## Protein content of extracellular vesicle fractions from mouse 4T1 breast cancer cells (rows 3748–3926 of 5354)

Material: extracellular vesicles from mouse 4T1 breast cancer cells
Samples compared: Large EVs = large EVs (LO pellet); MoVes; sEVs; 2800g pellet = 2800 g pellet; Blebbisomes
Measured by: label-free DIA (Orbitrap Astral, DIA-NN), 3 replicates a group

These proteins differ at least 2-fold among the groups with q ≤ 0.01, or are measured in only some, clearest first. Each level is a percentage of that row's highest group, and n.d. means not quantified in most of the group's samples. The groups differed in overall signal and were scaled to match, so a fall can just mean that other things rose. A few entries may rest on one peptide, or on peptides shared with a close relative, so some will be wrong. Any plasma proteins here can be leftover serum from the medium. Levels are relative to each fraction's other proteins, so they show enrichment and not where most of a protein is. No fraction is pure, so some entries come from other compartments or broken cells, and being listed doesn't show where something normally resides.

Rusf1 (RUS family member 1) | Large EVs = 26, MoVes = n.d., sEVs = n.d., 2800g pellet = 100, Blebbisomes = 45
Q91WE4 (UPF0729 protein C18orf32 homolog) | Large EVs = 31, MoVes = 32, sEVs = n.d., 2800g pellet = 91, Blebbisomes = 100
Akap7 (A-kinase anchor protein 7 isoform gamma) | Large EVs = 18, MoVes = 100, sEVs = 24, 2800g pellet = 60, Blebbisomes = 20
Ercc6l (DNA excision repair protein ERCC-6-like) | Large EVs = 70, MoVes = 33, sEVs = 58, 2800g pellet = 22, Blebbisomes = 100
Ube3b (Ubiquitin-protein ligase E3B) | Large EVs = 100, MoVes = n.d., sEVs = 87, 2800g pellet = 30, Blebbisomes = 92
Serpinb5 (Serpin B5) | Large EVs = 99, MoVes = 70, sEVs = 29, 2800g pellet = 100, Blebbisomes = 78
Sorbs2 (Sorbin and SH3 domain-containing protein 2) | Large EVs = 33, MoVes = n.d., sEVs = 37, 2800g pellet = 24, Blebbisomes = 100
Bin1 (Myc box-dependent-interacting protein 1) | Large EVs = 97, MoVes = 43, sEVs = 42, 2800g pellet = 100, Blebbisomes = 37
Tmem144 (Transmembrane protein 144) | Large EVs = 26, MoVes = 100, sEVs = 46, 2800g pellet = 64, Blebbisomes = 72
Tmem176b (Transmembrane protein 176B) | Large EVs = 36, MoVes = 40, sEVs = 100, 2800g pellet = 48, Blebbisomes = 35
Kcnn4 (Intermediate conductance calcium-activated potassium channel protein 4) | Large EVs = 28, MoVes = 57, sEVs = 74, 2800g pellet = 32, Blebbisomes = 100
Dock5 (Dedicator of cytokinesis protein 5) | Large EVs = 98, MoVes = 39, sEVs = 80, 2800g pellet = 54, Blebbisomes = 100
Cox10 (Protoheme IX farnesyltransferase, mitochondrial) | Large EVs = 15, MoVes = 100, sEVs = n.d., 2800g pellet = 30, Blebbisomes = 100
Sema3c (Semaphorin-3C) | Large EVs = 29, MoVes = 35, sEVs = 100, 2800g pellet = 48, Blebbisomes = 26
Arl8b (ADP-ribosylation factor-like protein 8B) | Large EVs = 53, MoVes = 36, sEVs = 37, 2800g pellet = 53, Blebbisomes = 100
Slc25a36 (Solute carrier family 25 member 36) | Large EVs = 25, MoVes = 40, sEVs = n.d., 2800g pellet = 74, Blebbisomes = 100
Mettl17 (Ribosome assembly protein METTL17, mitochondrial) | Large EVs = 16, MoVes = 50, sEVs = n.d., 2800g pellet = 30, Blebbisomes = 100
Csrp1 (Cysteine and glycine-rich protein 1) | Large EVs = 76, MoVes = 32, sEVs = 63, 2800g pellet = 42, Blebbisomes = 100
Phc2 (Polyhomeotic-like protein 2) | Large EVs = 44, MoVes = n.d., sEVs = 100, 2800g pellet = 19, Blebbisomes = 53
Nbn (Nibrin) | Large EVs = 62, MoVes = n.d., sEVs = 100, 2800g pellet = 23, Blebbisomes = 43
Rasa4 (Ras GTPase-activating protein 4) | Large EVs = 76, MoVes = 24, sEVs = 100, 2800g pellet = 38, Blebbisomes = 50
Pfkfb2 (6-phosphofructo-2-kinase/fructose-2,6-bisphosphatase 2) | Large EVs = 100, MoVes = 23, sEVs = 62, 2800g pellet = 49, Blebbisomes = 54
Dnajb4 (DnaJ homolog subfamily B member 4) | Large EVs = 46, MoVes = 20, sEVs = 100, 2800g pellet = 37, Blebbisomes = 47
Mcl1 (Induced myeloid leukemia cell differentiation protein Mcl-1 homolog) | Large EVs = n.d., MoVes = 100, sEVs = n.d., 2800g pellet = 19, Blebbisomes = 51
Slc25a28 (Mitoferrin-2) | Large EVs = n.d., MoVes = 74, sEVs = n.d., 2800g pellet = 27, Blebbisomes = 100
Snx7 (Sorting nexin-7) | Large EVs = 68, MoVes = n.d., sEVs = 35, 2800g pellet = 27, Blebbisomes = 100
Pum3 (Pumilio homolog 3) | Large EVs = 29, MoVes = n.d., sEVs = 100, 2800g pellet = 45, Blebbisomes = 48
Fam210b (Protein FAM210B, mitochondrial) | Large EVs = 27, MoVes = 17, sEVs = n.d., 2800g pellet = 33, Blebbisomes = 100
Wnk1 (Serine/threonine-protein kinase WNK1) | Large EVs = 100, MoVes = 24, sEVs = 81, 2800g pellet = 68, Blebbisomes = 84
Ado (2-aminoethanethiol dioxygenase) | Large EVs = 61, MoVes = 100, sEVs = 39, 2800g pellet = 82, Blebbisomes = 86
Scyl2 (SCY1-like protein 2) | Large EVs = 86, MoVes = 21, sEVs = 59, 2800g pellet = 100, Blebbisomes = 43
Cers2 (Ceramide synthase 2) | Large EVs = 32, MoVes = 30, sEVs = n.d., 2800g pellet = 66, Blebbisomes = 100
Ptpn6 (Tyrosine-protein phosphatase non-receptor type 6) | Large EVs = 83, MoVes = 37, sEVs = 100, 2800g pellet = 35, Blebbisomes = 28
Phkb (Phosphorylase b kinase regulatory subunit beta) | Large EVs = 83, MoVes = n.d., sEVs = 100, 2800g pellet = 56, Blebbisomes = 28
Hfe (Hereditary hemochromatosis protein homolog) | Large EVs = 33, MoVes = 28, sEVs = 16, 2800g pellet = 100, Blebbisomes = 21
Sdhaf4 (Succinate dehydrogenase assembly factor 4, mitochondrial) | Large EVs = n.d., MoVes = 100, sEVs = n.d., 2800g pellet = 16, Blebbisomes = 29
Mlst8 (Target of rapamycin complex subunit LST8) | Large EVs = 100, MoVes = n.d., sEVs = 43, 2800g pellet = n.d., Blebbisomes = 13
Anapc7 (Anaphase-promoting complex subunit 7) | Large EVs = 49, MoVes = 25, sEVs = 100, 2800g pellet = 38, Blebbisomes = 53
Plrg1 (Pleiotropic regulator 1) | Large EVs = 93, MoVes = 42, sEVs = 100, 2800g pellet = 62, Blebbisomes = 36
Mrm2 (rRNA methyltransferase 2, mitochondrial) | Large EVs = 7, MoVes = n.d., sEVs = n.d., 2800g pellet = 14, Blebbisomes = 100
Bspry (B box and SPRY domain-containing protein) | Large EVs = 83, MoVes = n.d., sEVs = 43, 2800g pellet = 100, Blebbisomes = 16
Pbdc1 (Protein PBDC1) | Large EVs = 100, MoVes = 40, sEVs = 75, 2800g pellet = 92, Blebbisomes = 92
Akr1e2 (1,5-anhydro-D-fructose reductase) | Large EVs = 54, MoVes = 68, sEVs = 100, 2800g pellet = 42, Blebbisomes = 14
Mtrex (Exosome RNA helicase MTR4) | Large EVs = 94, MoVes = 20, sEVs = 100, 2800g pellet = 77, Blebbisomes = 35
Med14 (Mediator of RNA polymerase II transcription subunit 14) | Large EVs = 36, MoVes = n.d., sEVs = 100, 2800g pellet = 41, Blebbisomes = 30
Ppp1cc (Serine/threonine-protein phosphatase PP1-gamma catalytic subunit) | Large EVs = 87, MoVes = 39, sEVs = 100, 2800g pellet = 38, Blebbisomes = 91
Gphn (Gephyrin) | Large EVs = 100, MoVes = 49, sEVs = 37, 2800g pellet = 98, Blebbisomes = 40
Atp9a (Probable phospholipid-transporting ATPase IIA) | Large EVs = 51, MoVes = 41, sEVs = 38, 2800g pellet = 100, Blebbisomes = 47
Ubqln2 (Ubiquilin-2) | Large EVs = 35, MoVes = 74, sEVs = 32, 2800g pellet = 100, Blebbisomes = 30
Morf4l1 (Mortality factor 4-like protein 1) | Large EVs = 17, MoVes = n.d., sEVs = n.d., 2800g pellet = n.d., Blebbisomes = 100
Akr1b8 (Aldose reductase-related protein 2) | Large EVs = 77, MoVes = 92, sEVs = 100, 2800g pellet = 36, Blebbisomes = 31
Ccna2 (Cyclin-A2) | Large EVs = 29, MoVes = n.d., sEVs = 72, 2800g pellet = 22, Blebbisomes = 100
Dnajc1 (DnaJ homolog subfamily C member 1) | Large EVs = 14, MoVes = 100, sEVs = n.d., 2800g pellet = 27, Blebbisomes = 19
Casp3 (Caspase-3) | Large EVs = 100, MoVes = 47, sEVs = 97, 2800g pellet = 62, Blebbisomes = 42
Med1 (Mediator of RNA polymerase II transcription subunit 1) | Large EVs = 32, MoVes = n.d., sEVs = 100, 2800g pellet = 75, Blebbisomes = 24
Aldh1l2 (Mitochondrial 10-formyltetrahydrofolate dehydrogenase) | Large EVs = n.d., MoVes = n.d., sEVs = 100, 2800g pellet = n.d., Blebbisomes = 20
Pgm2 (Phosphopentomutase) | Large EVs = 100, MoVes = 43, sEVs = 41, 2800g pellet = 100, Blebbisomes = 57
Zfpl1 (Zinc finger protein-like 1) | Large EVs = 100, MoVes = n.d., sEVs = 60, 2800g pellet = 77, Blebbisomes = 23
Mroh1 (Maestro heat-like repeat-containing protein family member 1) | Large EVs = 67, MoVes = 50, sEVs = 100, 2800g pellet = 31, Blebbisomes = 76
Stambpl1 (AMSH-like protease) | Large EVs = 100, MoVes = 27, sEVs = 63, 2800g pellet = 68, Blebbisomes = 45
Rfc4 (Replication factor C subunit 4) | Large EVs = 92, MoVes = n.d., sEVs = 100, 2800g pellet = 32, Blebbisomes = 65
Nt5c3a (Cytosolic 5'-nucleotidase 3A) | Large EVs = 48, MoVes = 22, sEVs = 37, 2800g pellet = 63, Blebbisomes = 100
Coq3 (Ubiquinone biosynthesis O-methyltransferase, mitochondrial) | Large EVs = 29, MoVes = 35, sEVs = n.d., 2800g pellet = 100, Blebbisomes = 81
Sugt1 (Protein SGT1 homolog) | Large EVs = 100, MoVes = 39, sEVs = 53, 2800g pellet = 75, Blebbisomes = 66
Slc25a35 (Solute carrier family 25 member 35) | Large EVs = 17, MoVes = 31, sEVs = n.d., 2800g pellet = 100, Blebbisomes = 53
Rhoc (Rho-related GTP-binding protein RhoC) | Large EVs = 100, MoVes = 23, sEVs = 83, 2800g pellet = 48, Blebbisomes = 54
Dynll1 (Dynein light chain 1, cytoplasmic) | Large EVs = 100, MoVes = 30, sEVs = 73, 2800g pellet = 47, Blebbisomes = 93
Lmbr1l (Protein LMBR1L) | Large EVs = 16, MoVes = n.d., sEVs = n.d., 2800g pellet = 27, Blebbisomes = 100
Scly (Selenocysteine lyase) | Large EVs = 100, MoVes = n.d., sEVs = 50, 2800g pellet = 98, Blebbisomes = 28
Parp14 (Protein mono-ADP-ribosyltransferase PARP14) | Large EVs = 100, MoVes = n.d., sEVs = 67, 2800g pellet = 33, Blebbisomes = 27
Rwdd1 (RWD domain-containing protein 1) | Large EVs = 66, MoVes = 100, sEVs = 33, 2800g pellet = 47, Blebbisomes = 91
Git2 (ARF GTPase-activating protein GIT2) | Large EVs = 100, MoVes = 25, sEVs = 82, 2800g pellet = 47, Blebbisomes = 43
Alkbh1 (Nucleic acid dioxygenase ALKBH1) | Large EVs = 12, MoVes = 100, sEVs = n.d., 2800g pellet = 24, Blebbisomes = 59
Exosc9 (Exosome complex component RRP45) | Large EVs = 73, MoVes = n.d., sEVs = 100, 2800g pellet = 71, Blebbisomes = 28
Rab10 (Ras-related protein Rab-10) | Large EVs = 73, MoVes = 36, sEVs = 58, 2800g pellet = 35, Blebbisomes = 100
Rfc2 (Replication factor C subunit 2) | Large EVs = 92, MoVes = n.d., sEVs = 100, 2800g pellet = 34, Blebbisomes = 53
Ythdf3 (YTH domain-containing family protein 3) | Large EVs = 100, MoVes = 26, sEVs = 47, 2800g pellet = 89, Blebbisomes = 51
Cryzl1 (Quinone oxidoreductase-like protein 1) | Large EVs = 100, MoVes = 35, sEVs = 43, 2800g pellet = 80, Blebbisomes = 32
Pars2 (Probable proline--tRNA ligase, mitochondrial) | Large EVs = 20, MoVes = 50, sEVs = n.d., 2800g pellet = 49, Blebbisomes = 100
Brcc3 (Lys-63-specific deubiquitinase BRCC36) | Large EVs = 81, MoVes = n.d., sEVs = 62, 2800g pellet = 100, Blebbisomes = 27
Flad1 (FAD synthase) | Large EVs = 44, MoVes = 44, sEVs = 22, 2800g pellet = 34, Blebbisomes = 100
Mgrn1 (E3 ubiquitin-protein ligase MGRN1) | Large EVs = 36, MoVes = 95, sEVs = 100, 2800g pellet = 46, Blebbisomes = 44
Commd9 (COMM domain-containing protein 9) | Large EVs = 100, MoVes = n.d., sEVs = 31, 2800g pellet = 79, Blebbisomes = 88
Hagh (Hydroxyacylglutathione hydrolase, mitochondrial) | Large EVs = 51, MoVes = 53, sEVs = 23, 2800g pellet = 100, Blebbisomes = 35
Cdc37 (Hsp90 co-chaperone Cdc37) | Large EVs = 100, MoVes = 39, sEVs = 51, 2800g pellet = 80, Blebbisomes = 69
Gfod2 (Glucose-fructose oxidoreductase domain-containing protein 2) | Large EVs = 100, MoVes = n.d., sEVs = 27, 2800g pellet = 73, Blebbisomes = 95
Dram2 (DNA damage-regulated autophagy modulator protein 2) | Large EVs = 21, MoVes = n.d., sEVs = 8, 2800g pellet = 100, Blebbisomes = n.d.
Wipf1 (WAS/WASL-interacting protein family member 1) | Large EVs = 42, MoVes = n.d., sEVs = 100, 2800g pellet = 41, Blebbisomes = 27
Wnt9a (Protein Wnt-9a) | Large EVs = 13, MoVes = n.d., sEVs = 100, 2800g pellet = n.d., Blebbisomes = n.d.
Cdc42 (Cell division control protein 42 homolog) | Large EVs = 72, MoVes = 44, sEVs = 100, 2800g pellet = 56, Blebbisomes = 46
Xpo6 (Exportin-6) | Large EVs = 88, MoVes = n.d., sEVs = 78, 2800g pellet = 41, Blebbisomes = 100
Parp9 (Protein mono-ADP-ribosyltransferase PARP9) | Large EVs = 100, MoVes = 25, sEVs = 71, 2800g pellet = 34, Blebbisomes = 51
Akr1c13 (Aldo-keto reductase family 1 member C13) | Large EVs = 58, MoVes = 38, sEVs = 100, 2800g pellet = 43, Blebbisomes = 17
Pgls (6-phosphogluconolactonase) | Large EVs = 100, MoVes = 43, sEVs = 62, 2800g pellet = 53, Blebbisomes = 71
LRWD1 (Leucine-rich repeat and WD repeat-containing protein 1) | Large EVs = 54, MoVes = n.d., sEVs = 100, 2800g pellet = n.d., Blebbisomes = 16
Psmb2 (Proteasome subunit beta type-2) | Large EVs = 71, MoVes = 56, sEVs = 71, 2800g pellet = 100, Blebbisomes = 37
Dguok (Deoxyguanosine kinase, mitochondrial) | Large EVs = 20, MoVes = 100, sEVs = n.d., 2800g pellet = 39, Blebbisomes = 44
Tra2a (Transformer-2 protein homolog alpha) | Large EVs = 37, MoVes = n.d., sEVs = 100, 2800g pellet = 37, Blebbisomes = 24
Hells (Lymphocyte-specific helicase) | Large EVs = 21, MoVes = n.d., sEVs = 53, 2800g pellet = n.d., Blebbisomes = 100
Cmip (C-Maf-inducing protein) | Large EVs = 37, MoVes = 51, sEVs = 100, 2800g pellet = 11, Blebbisomes = 74
Spryd7 (SPRY domain-containing protein 7) | Large EVs = 58, MoVes = 100, sEVs = 33, 2800g pellet = 72, Blebbisomes = 77
Arsg (Arylsulfatase G) | Large EVs = 19, MoVes = 100, sEVs = 32, 2800g pellet = 31, Blebbisomes = 17
Zfyve19 (Abscission/NoCut checkpoint regulator) | Large EVs = 46, MoVes = n.d., sEVs = 100, 2800g pellet = 18, Blebbisomes = 35
Arl5a (ADP-ribosylation factor-like protein 5A) | Large EVs = 100, MoVes = 29, sEVs = 91, 2800g pellet = 60, Blebbisomes = 57
Csde1 (Cold shock domain-containing protein E1) | Large EVs = 94, MoVes = 27, sEVs = 61, 2800g pellet = 25, Blebbisomes = 100
Pdzd8 (PDZ domain-containing protein 8) | Large EVs = 71, MoVes = 39, sEVs = 38, 2800g pellet = 85, Blebbisomes = 100
Ppip5k2 (Inositol hexakisphosphate and diphosphoinositol-pentakisphosphate kinase 2) | Large EVs = 100, MoVes = n.d., sEVs = 63, 2800g pellet = 23, Blebbisomes = 92
Pglyrp2 (N-acetylmuramoyl-L-alanine amidase) | Large EVs = 19, MoVes = n.d., sEVs = 100, 2800g pellet = 23, Blebbisomes = n.d.
Cpsf2 (Cleavage and polyadenylation specificity factor subunit 2) | Large EVs = 51, MoVes = n.d., sEVs = 100, 2800g pellet = 31, Blebbisomes = 41
Pdlim7 (PDZ and LIM domain protein 7) | Large EVs = 98, MoVes = 41, sEVs = 62, 2800g pellet = 42, Blebbisomes = 100
Kif2c (Kinesin-like protein KIF2C) | Large EVs = 35, MoVes = 100, sEVs = 34, 2800g pellet = 22, Blebbisomes = 47
Ppp5c (Serine/threonine-protein phosphatase 5) | Large EVs = 80, MoVes = 60, sEVs = 41, 2800g pellet = 100, Blebbisomes = 43
Arhgap5 (Rho GTPase-activating protein 5) | Large EVs = 40, MoVes = 100, sEVs = 44, 2800g pellet = 30, Blebbisomes = 44
Sh3pxd2b (SH3 and PX domain-containing protein 2B) | Large EVs = 100, MoVes = 66, sEVs = 92, 2800g pellet = 27, Blebbisomes = 82
Crip1 (Cysteine-rich protein 1) | Large EVs = 45, MoVes = 23, sEVs = 100, 2800g pellet = 55, Blebbisomes = 52
Srsf4 (Serine/arginine-rich splicing factor 4) | Large EVs = 23, MoVes = n.d., sEVs = 100, 2800g pellet = 45, Blebbisomes = 47
Arhgap42 (Rho GTPase-activating protein 42) | Large EVs = 63, MoVes = 89, sEVs = 24, 2800g pellet = 100, Blebbisomes = 37
Cwh43 (PGAP2-interacting protein) | Large EVs = 31, MoVes = 83, sEVs = n.d., 2800g pellet = 100, Blebbisomes = 35
Dhfr (Dihydrofolate reductase) | Large EVs = 100, MoVes = 34, sEVs = 85, 2800g pellet = 27, Blebbisomes = 49
Kti12 (Protein KTI12 homolog) | Large EVs = 73, MoVes = n.d., sEVs = 58, 2800g pellet = 24, Blebbisomes = 100
Pcyt2 (Ethanolamine-phosphate cytidylyltransferase) | Large EVs = 100, MoVes = 36, sEVs = 83, 2800g pellet = 34, Blebbisomes = 45
Tubgcp5 (Gamma-tubulin complex component 5) | Large EVs = 37, MoVes = n.d., sEVs = 100, 2800g pellet = 34, Blebbisomes = 25
Gstm5 (Glutathione S-transferase Mu 5) | Large EVs = 75, MoVes = 59, sEVs = 100, 2800g pellet = 40, Blebbisomes = 28
Eif4e2 (Eukaryotic translation initiation factor 4E type 2) | Large EVs = 100, MoVes = 24, sEVs = 43, 2800g pellet = 49, Blebbisomes = 54
Nlgn4l (Neuroligin 4-like) | Large EVs = n.d., MoVes = n.d., sEVs = 100, 2800g pellet = 17, Blebbisomes = 18
Eri3 (ERI1 exoribonuclease 3) | Large EVs = 17, MoVes = 100, sEVs = 21, 2800g pellet = 26, Blebbisomes = 37
Syt8 (Synaptotagmin-8) | Large EVs = 14, MoVes = 22, sEVs = 100, 2800g pellet = 35, Blebbisomes = n.d.
Svil (Supervillin) | Large EVs = 97, MoVes = 42, sEVs = 38, 2800g pellet = 32, Blebbisomes = 100
Diaph3 (Protein diaphanous homolog 3) | Large EVs = 50, MoVes = 36, sEVs = 48, 2800g pellet = 18, Blebbisomes = 100
Pea15 (Astrocytic phosphoprotein PEA-15) | Large EVs = 63, MoVes = 42, sEVs = 41, 2800g pellet = 24, Blebbisomes = 100
Scfd1 (Sec1 family domain-containing protein 1) | Large EVs = 100, MoVes = 19, sEVs = 46, 2800g pellet = 58, Blebbisomes = 33
Tctn1 (Tectonic-1) | Large EVs = 38, MoVes = 100, sEVs = 23, 2800g pellet = 60, Blebbisomes = 21
Slc22a21 (Solute carrier family 22 member 21) | Large EVs = 10, MoVes = 100, sEVs = 39, 2800g pellet = 11, Blebbisomes = n.d.
Ap2a2 (AP-2 complex subunit alpha-2) | Large EVs = 59, MoVes = 100, sEVs = 41, 2800g pellet = 50, Blebbisomes = 87
Tuba3a (Tubulin alpha-3 chain) | Large EVs = 100, MoVes = 30, sEVs = 71, 2800g pellet = 51, Blebbisomes = 92
Colec10 (Collectin-10) | Large EVs = n.d., MoVes = n.d., sEVs = 100, 2800g pellet = 13, Blebbisomes = n.d.
Bpnt1 (3'(2'),5'-bisphosphate nucleotidase 1) | Large EVs = 74, MoVes = 100, sEVs = 34, 2800g pellet = 67, Blebbisomes = 69
Ptpn14 (Tyrosine-protein phosphatase non-receptor type 14) | Large EVs = 96, MoVes = 47, sEVs = 42, 2800g pellet = 21, Blebbisomes = 100
Adnp (Activity-dependent neuroprotector homeobox protein) | Large EVs = 24, MoVes = n.d., sEVs = 100, 2800g pellet = 26, Blebbisomes = 22
Golph3 (Golgi phosphoprotein 3) | Large EVs = 92, MoVes = 30, sEVs = 94, 2800g pellet = 100, Blebbisomes = 44
Eloc (Elongin-C) | Large EVs = 94, MoVes = 29, sEVs = 100, 2800g pellet = 64, Blebbisomes = 62
Cenpv (Centromere protein V) | Large EVs = 54, MoVes = n.d., sEVs = 100, 2800g pellet = 22, Blebbisomes = 25
Cstb (Cystatin-B) | Large EVs = 81, MoVes = 100, sEVs = 37, 2800g pellet = 63, Blebbisomes = 40
Meltf (Melanotransferrin) | Large EVs = 31, MoVes = 100, sEVs = 28, 2800g pellet = 99, Blebbisomes = 26
Slc35a2 (UDP-galactose translocator) | Large EVs = 27, MoVes = n.d., sEVs = 60, 2800g pellet = 100, Blebbisomes = n.d.
Ybx3 (Y-box-binding protein 3) | Large EVs = 55, MoVes = 20, sEVs = 83, 2800g pellet = 46, Blebbisomes = 100
Acyp2 (Acylphosphatase-2) | Large EVs = 17, MoVes = 100, sEVs = 23, 2800g pellet = n.d., Blebbisomes = n.d.
Ehmt2 (Histone-lysine N-methyltransferase EHMT2) | Large EVs = 25, MoVes = n.d., sEVs = 100, 2800g pellet = n.d., Blebbisomes = 21
Rrn3 (RNA polymerase I-specific transcription initiation factor RRN3) | Large EVs = 15, MoVes = n.d., sEVs = 15, 2800g pellet = 11, Blebbisomes = 100
Fhip2a (FHF complex subunit HOOK interacting protein 2A) | Large EVs = 100, MoVes = 21, sEVs = 48, 2800g pellet = 44, Blebbisomes = 72
Hnrnpdl (Heterogeneous nuclear ribonucleoprotein D-like) | Large EVs = 100, MoVes = n.d., sEVs = 52, 2800g pellet = 59, Blebbisomes = 44
Smim12 (Small integral membrane protein 12) | Large EVs = 25, MoVes = 22, sEVs = 20, 2800g pellet = 37, Blebbisomes = 100
Pkn1 (Serine/threonine-protein kinase N1) | Large EVs = 100, MoVes = 39, sEVs = 82, 2800g pellet = 47, Blebbisomes = 75
Nrf1 (Nuclear respiratory factor 1) | Large EVs = 45, MoVes = n.d., sEVs = 100, 2800g pellet = 80, Blebbisomes = 35
Arhgef7 (Rho guanine nucleotide exchange factor 7) | Large EVs = 100, MoVes = 39, sEVs = 90, 2800g pellet = 57, Blebbisomes = 49
Sft2d2 (Vesicle transport protein SFT2B) | Large EVs = 54, MoVes = 46, sEVs = 27, 2800g pellet = 100, Blebbisomes = 45
Polr2j (DNA-directed RNA polymerase II subunit RPB11) | Large EVs = 42, MoVes = n.d., sEVs = 100, 2800g pellet = 31, Blebbisomes = 39
Ccrl2 (C-C chemokine receptor-like 2) | Large EVs = 14, MoVes = n.d., sEVs = 100, 2800g pellet = n.d., Blebbisomes = n.d.
Cog3 (Conserved oligomeric Golgi complex subunit 3) | Large EVs = 100, MoVes = n.d., sEVs = 83, 2800g pellet = 42, Blebbisomes = 33
Washc5 (WASH complex subunit 5) | Large EVs = 89, MoVes = 43, sEVs = 48, 2800g pellet = 65, Blebbisomes = 100
Cuedc1 (CUE domain-containing protein 1) | Large EVs = 32, MoVes = n.d., sEVs = 100, 2800g pellet = 12, Blebbisomes = n.d.
Armc6 (Armadillo repeat-containing protein 6) | Large EVs = 58, MoVes = n.d., sEVs = 24, 2800g pellet = n.d., Blebbisomes = 100
Cnep1r1 (Nuclear envelope phosphatase-regulatory subunit 1) | Large EVs = 19, MoVes = n.d., sEVs = n.d., 2800g pellet = 100, Blebbisomes = n.d.
Seh1l (Nucleoporin SEH1) | Large EVs = 74, MoVes = 22, sEVs = 78, 2800g pellet = 100, Blebbisomes = 43
Sf3b6 (Splicing factor 3B subunit 6) | Large EVs = 96, MoVes = n.d., sEVs = 100, 2800g pellet = 100, Blebbisomes = 35
Thumpd3 (tRNA (guanine(6)-N(2))-methyltransferase THUMP3) | Large EVs = 100, MoVes = 23, sEVs = 54, 2800g pellet = 25, Blebbisomes = 73
Mab21l4 (Protein mab-21-like 4) | Large EVs = 67, MoVes = 26, sEVs = 33, 2800g pellet = 31, Blebbisomes = 100
Stx5 (Syntaxin-5) | Large EVs = 46, MoVes = 100, sEVs = 32, 2800g pellet = 66, Blebbisomes = 31
Jmjd6 (Bifunctional arginine demethylase and lysyl-hydroxylase JMJD6) | Large EVs = 58, MoVes = 26, sEVs = 100, 2800g pellet = n.d., Blebbisomes = 44
Coq8a (Atypical kinase COQ8A, mitochondrial) | Large EVs = n.d., MoVes = n.d., sEVs = n.d., 2800g pellet = 18, Blebbisomes = 100
Tra2b (Transformer-2 protein homolog beta) | Large EVs = 18, MoVes = n.d., sEVs = 100, 2800g pellet = 44, Blebbisomes = n.d.
Ankrd46 (Ankyrin repeat domain-containing protein 46) | Large EVs = 51, MoVes = 36, sEVs = 100, 2800g pellet = 76, Blebbisomes = 31
Slc35e1 (Solute carrier family 35 member E1) | Large EVs = n.d., MoVes = 100, sEVs = 18, 2800g pellet = 82, Blebbisomes = n.d.
Pacs1 (Phosphofurin acidic cluster sorting protein 1) | Large EVs = 100, MoVes = 28, sEVs = 77, 2800g pellet = 47, Blebbisomes = 83
Ccdc93 (Coiled-coil domain-containing protein 93) | Large EVs = 100, MoVes = 27, sEVs = 61, 2800g pellet = 78, Blebbisomes = 53
Il6ra (Interleukin-6 receptor subunit alpha) | Large EVs = 10, MoVes = 100, sEVs = 84, 2800g pellet = 50, Blebbisomes = n.d.
Ubxn1 (UBX domain-containing protein 1) | Large EVs = 100, MoVes = n.d., sEVs = 58, 2800g pellet = 46, Blebbisomes = 50
Smarcb1 (SWI/SNF-related matrix-associated actin-dependent regulator of chromatin subfamily B member 1) | Large EVs = 57, MoVes = n.d., sEVs = 100, 2800g pellet = 47, Blebbisomes = 32
Rab7b (Ras-related protein Rab-7b) | Large EVs = 21, MoVes = n.d., sEVs = 100, 2800g pellet = 21, Blebbisomes = n.d.